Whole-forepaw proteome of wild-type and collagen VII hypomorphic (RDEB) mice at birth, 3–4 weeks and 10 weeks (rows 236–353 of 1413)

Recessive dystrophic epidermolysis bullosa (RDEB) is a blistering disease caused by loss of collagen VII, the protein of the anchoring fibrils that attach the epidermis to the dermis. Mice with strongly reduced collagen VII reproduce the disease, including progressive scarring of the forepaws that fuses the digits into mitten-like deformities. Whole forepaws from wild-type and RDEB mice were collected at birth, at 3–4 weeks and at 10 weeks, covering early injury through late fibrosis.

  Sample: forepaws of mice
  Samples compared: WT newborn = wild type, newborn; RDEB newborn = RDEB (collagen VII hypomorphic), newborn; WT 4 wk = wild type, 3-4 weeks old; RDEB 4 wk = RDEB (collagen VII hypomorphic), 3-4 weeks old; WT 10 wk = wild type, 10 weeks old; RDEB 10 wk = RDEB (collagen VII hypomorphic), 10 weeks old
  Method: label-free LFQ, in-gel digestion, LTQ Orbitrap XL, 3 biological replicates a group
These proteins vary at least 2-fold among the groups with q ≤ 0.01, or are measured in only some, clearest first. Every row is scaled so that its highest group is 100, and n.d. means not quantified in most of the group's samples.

  Stfa1  WT newborn = 62, RDEB newborn = 100, WT 4 wk = 8, RDEB 4 wk = 86, WT 10 wk = n.d., RDEB 10 wk = n.d.
  S100a9  WT newborn = 11, RDEB newborn = 19, WT 4 wk = 7, RDEB 4 wk = 56, WT 10 wk = 29, RDEB 10 wk = 100
  Krt86  WT newborn = 8, RDEB newborn = 5, WT 4 wk = 46, RDEB 4 wk = 100, WT 10 wk = 56, RDEB 10 wk = 17
  Engase  WT newborn = 11, RDEB newborn = 10, WT 4 wk = 100, RDEB 4 wk = 50, WT 10 wk = 23, RDEB 10 wk = 17
  Cpt1a  WT newborn = 21, RDEB newborn = 11, WT 4 wk = 64, RDEB 4 wk = 100, WT 10 wk = 32, RDEB 10 wk = 31
  Epyc  WT newborn = 87, RDEB newborn = 100, WT 4 wk = 12, RDEB 4 wk = 8, WT 10 wk = n.d., RDEB 10 wk = n.d.
  Adh7  WT newborn = 10, RDEB newborn = 6, WT 4 wk = 19, RDEB 4 wk = 19, WT 10 wk = 100, RDEB 10 wk = 44
  Tchh  WT newborn = 11, RDEB newborn = 10, WT 4 wk = 3, RDEB 4 wk = 100, WT 10 wk = 88, RDEB 10 wk = 59
  Susd2  WT newborn = 11, RDEB newborn = 14, WT 4 wk = 49, RDEB 4 wk = 26, WT 10 wk = 82, RDEB 10 wk = 100
  Capg  WT newborn = 17, RDEB newborn = 21, WT 4 wk = 43, RDEB 4 wk = 55, WT 10 wk = 87, RDEB 10 wk = 100
  Ighg/Ighg2a  WT newborn = 6, RDEB newborn = 7, WT 4 wk = 17, RDEB 4 wk = 11, WT 10 wk = 18, RDEB 10 wk = 100
  Srpk1  WT newborn = 100, RDEB newborn = 83, WT 4 wk = 15, RDEB 4 wk = 20, WT 10 wk = 18, RDEB 10 wk = 13
  Slc27a4  WT newborn = 8, RDEB newborn = 11, WT 4 wk = 54, RDEB 4 wk = 33, WT 10 wk = 100, RDEB 10 wk = 33
  Krt34  WT newborn = 5, RDEB newborn = 8, WT 4 wk = 74, RDEB 4 wk = 100, WT 10 wk = 44, RDEB 10 wk = 12
  Fkbp10  WT newborn = 67, RDEB newborn = 68, WT 4 wk = 100, RDEB 4 wk = 73, WT 10 wk = 15, RDEB 10 wk = 20
  Ephx1  WT newborn = 28, RDEB newborn = 23, WT 4 wk = 82, RDEB 4 wk = 53, WT 10 wk = 100, RDEB 10 wk = 71
  Matn2  WT newborn = 37, RDEB newborn = 47, WT 4 wk = 100, RDEB 4 wk = 71, WT 10 wk = 16, RDEB 10 wk = 16
  Prdx4  WT newborn = 100, RDEB newborn = 86, WT 4 wk = 71, RDEB 4 wk = 94, WT 10 wk = 20, RDEB 10 wk = 24
  Cdh13  WT newborn = 14, RDEB newborn = 20, WT 4 wk = 41, RDEB 4 wk = 25, WT 10 wk = 100, RDEB 10 wk = 72
  Pafah1b3  WT newborn = 86, RDEB newborn = 100, WT 4 wk = 54, RDEB 4 wk = 46, WT 10 wk = 15, RDEB 10 wk = 17
  Gng12  WT newborn = 11, RDEB newborn = 10, WT 4 wk = 35, RDEB 4 wk = 27, WT 10 wk = 97, RDEB 10 wk = 100
  Hacl1  WT newborn = n.d., RDEB newborn = n.d., WT 4 wk = 10, RDEB 4 wk = 6, WT 10 wk = 100, RDEB 10 wk = 16
  Ppic  WT newborn = 100, RDEB newborn = 94, WT 4 wk = 86, RDEB 4 wk = 58, WT 10 wk = 17, RDEB 10 wk = 30
  Ftl1  WT newborn = 21, RDEB newborn = 30, WT 4 wk = 14, RDEB 4 wk = 33, WT 10 wk = 54, RDEB 10 wk = 100
  Coro1a  WT newborn = 11, RDEB newborn = 27, WT 4 wk = 28, RDEB 4 wk = 73, WT 10 wk = 48, RDEB 10 wk = 100
  Carm1  WT newborn = 100, RDEB newborn = 83, WT 4 wk = 40, RDEB 4 wk = 24, WT 10 wk = 14, RDEB 10 wk = 17
  Dst  WT newborn = 25, RDEB newborn = 15, WT 4 wk = 63, RDEB 4 wk = 62, WT 10 wk = 100, RDEB 10 wk = 30
  Akr1b8  WT newborn = 13, RDEB newborn = 9, WT 4 wk = 25, RDEB 4 wk = 38, WT 10 wk = 38, RDEB 10 wk = 100
  Padi2  WT newborn = 11, RDEB newborn = 17, WT 4 wk = 17, RDEB 4 wk = 14, WT 10 wk = 100, RDEB 10 wk = 33
  Echdc1  WT newborn = 19, RDEB newborn = 10, WT 4 wk = 31, RDEB 4 wk = 26, WT 10 wk = 100, RDEB 10 wk = 36
  S100a4  WT newborn = 5, RDEB newborn = 3, WT 4 wk = 38, RDEB 4 wk = 25, WT 10 wk = 100, RDEB 10 wk = 78
  Pafah1b2  WT newborn = 72, RDEB newborn = 100, WT 4 wk = 38, RDEB 4 wk = 33, WT 10 wk = 20, RDEB 10 wk = 31
  Actn3  WT newborn = 4, RDEB newborn = 18, WT 4 wk = 23, RDEB 4 wk = 25, WT 10 wk = 100, RDEB 10 wk = 57
  Cyp51a1  WT newborn = 12, RDEB newborn = 18, WT 4 wk = 27, RDEB 4 wk = 29, WT 10 wk = 100, RDEB 10 wk = 48
  Ryr1  WT newborn = 10, RDEB newborn = 16, WT 4 wk = 25, RDEB 4 wk = 21, WT 10 wk = 100, RDEB 10 wk = 55
  Cbr2  WT newborn = 15, RDEB newborn = 15, WT 4 wk = 61, RDEB 4 wk = 48, WT 10 wk = 100, RDEB 10 wk = 75
  Serpinb6d  WT newborn = 4, RDEB newborn = 11, WT 4 wk = 100, RDEB 4 wk = 49, WT 10 wk = 27, RDEB 10 wk = 9
  Ptgis  WT newborn = 31, RDEB newborn = 47, WT 4 wk = 100, RDEB 4 wk = 85, WT 10 wk = 37, RDEB 10 wk = 16
  Sh3gl1  WT newborn = 100, RDEB newborn = 79, WT 4 wk = 66, RDEB 4 wk = 38, WT 10 wk = 15, RDEB 10 wk = 29
  Cox6c  WT newborn = 6, RDEB newborn = 13, WT 4 wk = 35, RDEB 4 wk = 27, WT 10 wk = 100, RDEB 10 wk = 32
  Ca3  WT newborn = 17, RDEB newborn = 26, WT 4 wk = 50, RDEB 4 wk = 34, WT 10 wk = 100, RDEB 10 wk = 71
  Col2a1  WT newborn = 89, RDEB newborn = 97, WT 4 wk = 100, RDEB 4 wk = 87, WT 10 wk = 16, RDEB 10 wk = 20
  Mfap4  WT newborn = 14, RDEB newborn = 16, WT 4 wk = 50, RDEB 4 wk = 31, WT 10 wk = 48, RDEB 10 wk = 100
  Aldoa  WT newborn = 15, RDEB newborn = 23, WT 4 wk = 19, RDEB 4 wk = 36, WT 10 wk = 100, RDEB 10 wk = 50
  Myl6b  WT newborn = 11, RDEB newborn = 18, WT 4 wk = 36, RDEB 4 wk = 33, WT 10 wk = 100, RDEB 10 wk = 27
  Ptms  WT newborn = 4, RDEB newborn = 14, WT 4 wk = 10, RDEB 4 wk = 18, WT 10 wk = 45, RDEB 10 wk = 100
  Ncam1  WT newborn = 84, RDEB newborn = 100, WT 4 wk = 14, RDEB 4 wk = 29, WT 10 wk = 25, RDEB 10 wk = 19
  Krtap15-1  WT newborn = n.d., RDEB newborn = n.d., WT 4 wk = 100, RDEB 4 wk = 68, WT 10 wk = 40, RDEB 10 wk = 6
  Ndufa8  WT newborn = 13, RDEB newborn = 17, WT 4 wk = 42, RDEB 4 wk = 57, WT 10 wk = 100, RDEB 10 wk = 58
  Rad23b  WT newborn = 74, RDEB newborn = 100, WT 4 wk = 45, RDEB 4 wk = 32, WT 10 wk = 17, RDEB 10 wk = 37
  Mcm3  WT newborn = 77, RDEB newborn = 100, WT 4 wk = 34, RDEB 4 wk = 45, WT 10 wk = 21, RDEB 10 wk = 22
  Bclaf1  WT newborn = 100, RDEB newborn = 80, WT 4 wk = 28, RDEB 4 wk = 27, WT 10 wk = 8, RDEB 10 wk = 11
  Sncg  WT newborn = 12, RDEB newborn = 15, WT 4 wk = 35, RDEB 4 wk = 31, WT 10 wk = 100, RDEB 10 wk = 55
  Col1a2  WT newborn = 18, RDEB newborn = 22, WT 4 wk = 45, RDEB 4 wk = 57, WT 10 wk = 81, RDEB 10 wk = 100
  Slc12a2  WT newborn = 12, RDEB newborn = 12, WT 4 wk = 54, RDEB 4 wk = 26, WT 10 wk = 100, RDEB 10 wk = 76
  Krt85  WT newborn = 7, RDEB newborn = 6, WT 4 wk = 29, RDEB 4 wk = 100, WT 10 wk = 37, RDEB 10 wk = 18
  Casq1  WT newborn = 6, RDEB newborn = 17, WT 4 wk = 24, RDEB 4 wk = 17, WT 10 wk = 100, RDEB 10 wk = 65
  Ncf2  WT newborn = 10, RDEB newborn = n.d., WT 4 wk = 12, RDEB 4 wk = 26, WT 10 wk = 20, RDEB 10 wk = 100
  Gng2  WT newborn = 58, RDEB newborn = 11, WT 4 wk = 14, RDEB 4 wk = 19, WT 10 wk = 100, RDEB 10 wk = 77
  Igkv6-13  WT newborn = 4, RDEB newborn = n.d., WT 4 wk = 7, RDEB 4 wk = 44, WT 10 wk = 11, RDEB 10 wk = 100
  Myh7  WT newborn = 56, RDEB newborn = 100, WT 4 wk = 97, RDEB 4 wk = 55, WT 10 wk = 19, RDEB 10 wk = 14
  Hmgcs1  WT newborn = 31, RDEB newborn = 13, WT 4 wk = 34, RDEB 4 wk = 31, WT 10 wk = 100, RDEB 10 wk = 61
  Ndufb1  WT newborn = 17, RDEB newborn = n.d., WT 4 wk = 57, RDEB 4 wk = 10, WT 10 wk = 100, RDEB 10 wk = 41
  Krt87  WT newborn = 7, RDEB newborn = 6, WT 4 wk = 32, RDEB 4 wk = 100, WT 10 wk = 45, RDEB 10 wk = 17
  Aldh3b2  WT newborn = 20, RDEB newborn = 29, WT 4 wk = 55, RDEB 4 wk = 60, WT 10 wk = 100, RDEB 10 wk = 88
  Clca2  WT newborn = 21, RDEB newborn = 23, WT 4 wk = 11, RDEB 4 wk = 100, WT 10 wk = 18, RDEB 10 wk = 22
  Ptk7  WT newborn = 96, RDEB newborn = 100, WT 4 wk = 28, RDEB 4 wk = 45, WT 10 wk = 20, RDEB 10 wk = 19
  Endod1  WT newborn = 10, RDEB newborn = 16, WT 4 wk = 26, RDEB 4 wk = 45, WT 10 wk = 63, RDEB 10 wk = 100
  Fbln7  WT newborn = 37, RDEB newborn = 100, WT 4 wk = 11, RDEB 4 wk = 13, WT 10 wk = 44, RDEB 10 wk = 31
  Parp1  WT newborn = 100, RDEB newborn = 98, WT 4 wk = 45, RDEB 4 wk = 33, WT 10 wk = 20, RDEB 10 wk = 24
  Klhl40  WT newborn = 13, RDEB newborn = 69, WT 4 wk = 12, RDEB 4 wk = 7, WT 10 wk = 100, RDEB 10 wk = 15
  Srsf10  WT newborn = 100, RDEB newborn = 87, WT 4 wk = 17, RDEB 4 wk = 19, WT 10 wk = 9, RDEB 10 wk = 18
  Lcn2  WT newborn = 15, RDEB newborn = 52, WT 4 wk = 5, RDEB 4 wk = 100, WT 10 wk = 20, RDEB 10 wk = 97
  Ipo9  WT newborn = 96, RDEB newborn = 100, WT 4 wk = 69, RDEB 4 wk = 68, WT 10 wk = 25, RDEB 10 wk = 24
  Aldh18a1  WT newborn = 92, RDEB newborn = 87, WT 4 wk = 100, RDEB 4 wk = 80, WT 10 wk = 18, RDEB 10 wk = 29
  Ndufa4  WT newborn = 17, RDEB newborn = 23, WT 4 wk = 34, RDEB 4 wk = 35, WT 10 wk = 100, RDEB 10 wk = 66
  Eno3  WT newborn = 12, RDEB newborn = 30, WT 4 wk = 20, RDEB 4 wk = 15, WT 10 wk = 100, RDEB 10 wk = 37
  Abi3bp  WT newborn = 25, RDEB newborn = 16, WT 4 wk = 86, RDEB 4 wk = 58, WT 10 wk = 100, RDEB 10 wk = 95
  Tnnt3  WT newborn = 10, RDEB newborn = 22, WT 4 wk = 28, RDEB 4 wk = 14, WT 10 wk = 100, RDEB 10 wk = 50
  Alpl  WT newborn = 42, RDEB newborn = 35, WT 4 wk = 79, RDEB 4 wk = 100, WT 10 wk = 36, RDEB 10 wk = 17
  Acsl1  WT newborn = 18, RDEB newborn = 28, WT 4 wk = 50, RDEB 4 wk = 32, WT 10 wk = 100, RDEB 10 wk = 72
  Des  WT newborn = 33, RDEB newborn = 69, WT 4 wk = 15, RDEB 4 wk = 13, WT 10 wk = 100, RDEB 10 wk = 41
  Postn  WT newborn = 89, RDEB newborn = 100, WT 4 wk = 52, RDEB 4 wk = 60, WT 10 wk = 19, RDEB 10 wk = 59
  Ppt1  WT newborn = 14, RDEB newborn = 18, WT 4 wk = 39, RDEB 4 wk = 48, WT 10 wk = 83, RDEB 10 wk = 100
  Fhl1  WT newborn = 13, RDEB newborn = 19, WT 4 wk = 26, RDEB 4 wk = 12, WT 10 wk = 100, RDEB 10 wk = 18
  Tpsb2  WT newborn = 67, RDEB newborn = 78, WT 4 wk = 44, RDEB 4 wk = 50, WT 10 wk = 17, RDEB 10 wk = 100
  Krtap11-1  WT newborn = 6, RDEB newborn = n.d., WT 4 wk = 72, RDEB 4 wk = 20, WT 10 wk = 100, RDEB 10 wk = 28
  Copa  WT newborn = 88, RDEB newborn = 87, WT 4 wk = 100, RDEB 4 wk = 88, WT 10 wk = 26, RDEB 10 wk = 38
  Ptma  WT newborn = 7, RDEB newborn = 19, WT 4 wk = 10, RDEB 4 wk = 62, WT 10 wk = 50, RDEB 10 wk = 100
  Stat1  WT newborn = 19, RDEB newborn = 18, WT 4 wk = 19, RDEB 4 wk = 65, WT 10 wk = 13, RDEB 10 wk = 100
  Mcm2  WT newborn = 94, RDEB newborn = 100, WT 4 wk = 48, RDEB 4 wk = 46, WT 10 wk = 22, RDEB 10 wk = 26
  Lox  WT newborn = 71, RDEB newborn = 41, WT 4 wk = 100, RDEB 4 wk = 96, WT 10 wk = 19, RDEB 10 wk = 19
  Slc25a12  WT newborn = 20, RDEB newborn = 27, WT 4 wk = 38, RDEB 4 wk = 23, WT 10 wk = 100, RDEB 10 wk = 57
  Uqcrb  WT newborn = 18, RDEB newborn = 18, WT 4 wk = 48, RDEB 4 wk = 43, WT 10 wk = 100, RDEB 10 wk = 64
  Fam25a  WT newborn = 17, RDEB newborn = 11, WT 4 wk = 18, RDEB 4 wk = 11, WT 10 wk = 100, RDEB 10 wk = 75
  Blmh  WT newborn = 86, RDEB newborn = 100, WT 4 wk = 39, RDEB 4 wk = 30, WT 10 wk = 21, RDEB 10 wk = 29
  Slc2a1  WT newborn = 12, RDEB newborn = 25, WT 4 wk = 10, RDEB 4 wk = 17, WT 10 wk = 33, RDEB 10 wk = 100
  Podn  WT newborn = 6, RDEB newborn = 7, WT 4 wk = 23, RDEB 4 wk = 22, WT 10 wk = 100, RDEB 10 wk = 18
  Txndc5  WT newborn = 100, RDEB newborn = 93, WT 4 wk = 88, RDEB 4 wk = 71, WT 10 wk = 21, RDEB 10 wk = 36
  Myh14  WT newborn = 14, RDEB newborn = 13, WT 4 wk = 66, RDEB 4 wk = 46, WT 10 wk = 100, RDEB 10 wk = 43
  Iars1  WT newborn = 90, RDEB newborn = 100, WT 4 wk = 61, RDEB 4 wk = 76, WT 10 wk = 17, RDEB 10 wk = 28
  Krt33b  WT newborn = 11, RDEB newborn = 9, WT 4 wk = 67, RDEB 4 wk = 100, WT 10 wk = 55, RDEB 10 wk = 22
  Myom2  WT newborn = 39, RDEB newborn = 100, WT 4 wk = 6, RDEB 4 wk = 19, WT 10 wk = 68, RDEB 10 wk = 24
  Clybl  WT newborn = 16, RDEB newborn = 32, WT 4 wk = 69, RDEB 4 wk = 22, WT 10 wk = 100, RDEB 10 wk = 71
  Cab39l  WT newborn = 12, RDEB newborn = 19, WT 4 wk = 58, RDEB 4 wk = 18, WT 10 wk = 100, RDEB 10 wk = 88
  Apoe  WT newborn = 18, RDEB newborn = 23, WT 4 wk = 48, RDEB 4 wk = 100, WT 10 wk = 40, RDEB 10 wk = 55
  Uqcrq  WT newborn = 17, RDEB newborn = 36, WT 4 wk = 22, RDEB 4 wk = 24, WT 10 wk = 100, RDEB 10 wk = 67
  Tst  WT newborn = 20, RDEB newborn = 21, WT 4 wk = 67, RDEB 4 wk = 24, WT 10 wk = 100, RDEB 10 wk = 79
  Atp2a1  WT newborn = 9, RDEB newborn = 21, WT 4 wk = 19, RDEB 4 wk = 14, WT 10 wk = 100, RDEB 10 wk = 57
  Lama3  WT newborn = 23, RDEB newborn = 15, WT 4 wk = 55, RDEB 4 wk = 34, WT 10 wk = 100, RDEB 10 wk = 45
  Col6a5  WT newborn = n.d., RDEB newborn = n.d., WT 4 wk = n.d., RDEB 4 wk = 6, WT 10 wk = 8, RDEB 10 wk = 100
  Dpep1  WT newborn = 16, RDEB newborn = 30, WT 4 wk = 15, RDEB 4 wk = 32, WT 10 wk = 65, RDEB 10 wk = 100
  Sub1  WT newborn = 100, RDEB newborn = 38, WT 4 wk = 11, RDEB 4 wk = 15, WT 10 wk = 10, RDEB 10 wk = 13
  Cspg4  WT newborn = 96, RDEB newborn = 100, WT 4 wk = 67, RDEB 4 wk = 66, WT 10 wk = 23, RDEB 10 wk = 24
  Hspb2  WT newborn = 36, RDEB newborn = 44, WT 4 wk = 14, RDEB 4 wk = 10, WT 10 wk = 100, RDEB 10 wk = 42
  Aldh1l2  WT newborn = 38, RDEB newborn = 42, WT 4 wk = 100, RDEB 4 wk = 63, WT 10 wk = 17, RDEB 10 wk = 21
  Krt8  WT newborn = 15, RDEB newborn = n.d., WT 4 wk = 48, RDEB 4 wk = 24, WT 10 wk = 88, RDEB 10 wk = 100
  Igkv8-27  WT newborn = 8, RDEB newborn = 11, WT 4 wk = 10, RDEB 4 wk = 25, WT 10 wk = 11, RDEB 10 wk = 100